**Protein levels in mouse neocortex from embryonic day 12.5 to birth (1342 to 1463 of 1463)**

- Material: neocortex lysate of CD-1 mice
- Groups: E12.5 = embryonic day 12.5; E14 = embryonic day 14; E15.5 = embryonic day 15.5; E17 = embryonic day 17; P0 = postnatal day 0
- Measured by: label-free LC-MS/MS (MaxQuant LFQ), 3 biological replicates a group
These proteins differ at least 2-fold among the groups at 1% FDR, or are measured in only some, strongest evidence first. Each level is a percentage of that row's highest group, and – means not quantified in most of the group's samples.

Gene	Description	E12.5	E14	E15.5	E17	P0
Arhgap21	Rho GTPase-activating protein 21	42	48	65	100	84
Pgam1	Phosphoglycerate mutase 1	100	99	68	66	45
Ahdc1	Transcription factor Gibbin	45	70	100	86	96
Pclaf	PCNA-associated factor	100	76	43	–	–
Dhodh	Dihydroorotate dehydrogenase (quinone), mitochondrial	40	41	59	100	69
Orc2	Origin recognition complex subunit 2	100	81	46	47	–
Arpc1b	Actin-related protein 2/3 complex subunit 1B	93	100	47	58	60
Ppp1r21	Protein phosphatase 1 regulatory subunit 21	48	47	78	72	100
Ddx54	ATP-dependent RNA helicase DDX54	100	77	53	45	44
Slc25a1	Tricarboxylate transport protein, mitochondrial	46	51	76	87	100
Letm1	Mitochondrial proton/calcium exchanger protein	49	55	94	83	100
Rpl3	Large ribosomal subunit protein uL3	100	99	57	69	49
Chtop	Chromatin target of PRMT1 protein	88	100	60	50	42
Tmx2	Thioredoxin-related transmembrane protein 2	54	48	83	74	100
Fdft1	Squalene synthase	52	47	64	72	100
Sh3gl3	Endophilin-A3	42	44	58	58	100
Smarca1	SWI/SNF-related matrix-associated actin-dependent regulator of chromatin subfamily A member 1	45	57	55	65	100
Ap2s1	AP-2 complex subunit sigma	50	51	67	76	100
Agrn	Agrin	100	100	49	53	66
Mlh1	DNA mismatch repair protein Mlh1	100	84	48	52	–
Anxa6	Annexin A6	100	99	64	58	44
Ddx56	Probable ATP-dependent RNA helicase DDX56	93	100	72	53	46
Aqr	RNA helicase aquarius	100	89	60	53	41
Ssna1	Microtubule nucleation factor SSNA1	100	95	50	43	–
Csnk1e	Casein kinase I isoform epsilon	50	72	80	75	100
Ube2v2	Ubiquitin-conjugating enzyme E2 variant 2	47	62	76	77	100
Snrpc	U1 small nuclear ribonucleoprotein C	100	100	73	74	44
Ndufs5	NADH dehydrogenase [ubiquinone] iron-sulfur protein 5	44	44	66	79	100
Sqle	Squalene monooxygenase	55	45	44	60	100
Ptk2	Focal adhesion kinase 1	52	42	82	97	100
Iqsec1	IQ motif and SEC7 domain-containing protein 1	47	73	72	82	100
Ube3c	Ubiquitin-protein ligase E3C	44	46	55	72	100
Lima1	LIM domain and actin-binding protein 1	73	99	100	95	41
Flii	Protein flightless-1 homolog	47	56	56	66	100
Rps26	Small ribosomal subunit protein eS26	100	99	47	61	50
Ttc28	Tetratricopeptide repeat protein 28	45	60	68	100	70
Exoc5	Exocyst complex component 5	45	61	76	85	100
Uqcrb	Cytochrome b-c1 complex subunit 7	47	50	93	100	82
Srsf3	Serine/arginine-rich splicing factor 3	82	96	100	98	47
Smc1a	Structural maintenance of chromosomes protein 1A	95	100	63	54	48
Galnt2	Polypeptide N-acetylgalactosaminyltransferase 2	62	44	83	72	100
Fubp1	Far upstream element-binding protein 1	100	83	75	66	44
Appl2	DCC-interacting protein 13-beta	100	95	49	50	–
Hspbp1	Hsp70-binding protein 1	100	81	55	49	65
Hddc3	Guanosine-3',5'-bis(diphosphate) 3'-pyrophosphohydrolase MESH1	47	62	89	95	100
Fkbp3	Peptidyl-prolyl cis-trans isomerase FKBP3	100	75	61	67	44
Mtco2	Cytochrome c oxidase subunit 2	49	54	98	100	84
Cbr1	Carbonyl reductase [NADPH] 1	47	53	68	99	100
Eomes	Eomesodermin homolog	84	100	68	49	–
Pdia6	Protein disulfide-isomerase A6	100	98	79	63	49
Hras	GTPase HRas	46	46	73	82	100
Naf1	H/ACA ribonucleoprotein complex non-core subunit NAF1	100	72	51	49	–
Prc1	Protein regulator of cytokinesis 1	100	92	37	46	–
Peli1	E3 ubiquitin-protein ligase pellino homolog 1	59	47	100	83	84
Prom1	Prominin-1	100	84	48	52	–
Tsc2	Tuberin	57	46	93	87	100
Kank3	KN motif and ankyrin repeat domain-containing protein 3	–	44	73	84	100
Vangl2	Vang-like protein 2	89	100	87	90	46
Jpt1	Jupiter microtubule associated homolog 1	57	47	84	76	100
Hmgcr	3-hydroxy-3-methylglutaryl-coenzyme A reductase	55	44	48	85	100
Fanci	Fanconi anemia group I protein homolog	100	68	30	60	–
Shank2	SH3 and multiple ankyrin repeat domains 2	60	49	91	99	100
Dlgap1	Disks large-associated protein 1	–	–	47	65	100
Ebna1bp2	Probable rRNA-processing protein EBP2	100	85	63	57	48
Hdac8	Histone deacetylase 8	100	86	97	99	47
Ggct	Gamma-glutamylcyclotransferase	62	44	68	60	100
Plod1	Procollagen-lysine,2-oxoglutarate 5-dioxygenase 1	100	94	59	46	–
Smap2	Stromal membrane-associated protein 2	48	62	77	72	100
Ripor1	Rho family-interacting cell polarization regulator 1	–	46	53	72	100
Fxn	Frataxin, mitochondrial	100	97	60	57	44
Wdr37	WD repeat-containing protein 37	49	59	100	98	75
Tnfaip8	Tumor necrosis factor alpha-induced protein 8	100	78	47	55	53
Wdr4	tRNA (guanine-N(7)-)-methyltransferase non-catalytic subunit WDR4	87	100	56	67	49
Luc7l3	Luc7-like protein 3	100	94	79	70	48
Fsd1l	FSD1-like protein	84	100	67	66	48
Ankrd50	Ankyrin repeat domain 50	49	80	95	100	82
Snrpf	Small nuclear ribonucleoprotein F	87	100	74	78	45
Cox6c	Cytochrome c oxidase subunit 6C	56	47	89	100	94
Pwp1	Periodic tryptophan protein 1 homolog	100	88	65	68	46
Fis1	Mitochondrial fission 1 protein	45	60	78	77	100
Gspt1	Eukaryotic peptide chain release factor GTP-binding subunit ERF3A	98	100	70	58	45
Uqcrfs1	Cytochrome b-c1 complex subunit Rieske, mitochondrial	49	65	76	77	100
Nlgn1	Neuroligin-1	–	–	46	77	100
Lsm14b	Protein LSM14 homolog B	51	50	58	54	100
Dstn	Destrin	47	60	80	78	100
Wrnip1	ATPase WRNIP1	58	46	65	71	100
Crnkl1	Crooked neck-like protein 1	100	84	69	76	48
Smndc1	Survival of motor neuron-related-splicing factor 30	82	100	70	64	49
Enah	Protein enabled homolog	100	93	91	63	46
Abi2	Abl interactor 2	50	59	76	79	100
Mapkapk2	MAP kinase-activated protein kinase 2	100	88	49	47	–
Orc4	Origin recognition complex subunit 4	94	100	59	55	49
Ptges2	Prostaglandin E synthase 2	50	58	75	80	100
Chn1	N-chimaerin	47	65	83	91	100
Stt3b	Dolichyl-diphosphooligosaccharide--protein glycosyltransferase subunit STT3B	67	50	89	100	80
Itih2	Inter-alpha-trypsin inhibitor heavy chain H2	50	47	58	65	100
Acvr1	Activin receptor type-1	–	47	78	96	100
Hikeshi	Protein Hikeshi	55	50	80	93	100
Rbp1	Retinol-binding protein 1	78	100	94	85	50
Reep2	Receptor expression-enhancing protein 2	–	47	100	–	–
Thsd7a	Thrombospondin type-1 domain-containing protein 7A	–	–	–	31	100
Ppp1r8	Nuclear inhibitor of protein phosphatase 1	96	100	73	70	49
Kdm2a	Lysine-specific demethylase 2A	100	90	76	70	50
Stoml2	Stomatin-like protein 2, mitochondrial	100	85	73	69	47
Lrrc58	Leucine-rich repeat-containing protein 58	98	100	52	48	63
Tbc1d23	TBC1 domain family member 23	50	54	78	71	100
Rad21	Double-strand-break repair protein rad21 homolog	93	100	76	65	48
Safb2	Scaffold attachment factor B2	87	100	64	73	49
Klhl22	Kelch-like protein 22	49	57	87	57	100
Cth	Cystathionine gamma-lyase	100	86	50	50	–
Fhip2a	FHF complex subunit HOOK interacting protein 2A	55	50	83	73	100
Tanc2	Protein TANC2	–	–	50	79	100
Rac3	Ras-related C3 botulinum toxin substrate 3	–	–	45	54	100
Hbb-bs	Beta-globin	58	–	100	45	–
Golm2	Protein GOLM2	–	–	–	69	100
Cit	Citron Rho-interacting kinase	100	75	–	–	–
Garre1	Granule associated Rac and RHOG effector 1	76	100	–	79	–
Rad51	DNA repair protein RAD51 homolog 1	100	91	–	–	–
Gpt2	Alanine aminotransferase 2	–	100	–	–	–
Rasgrp2	RAS guanyl-releasing protein 2	–	–	–	–	100
Serpina3k	Serine protease inhibitor A3K	–	–	–	–	100
Ptk2b	Protein-tyrosine kinase 2-beta	–	–	–	–	100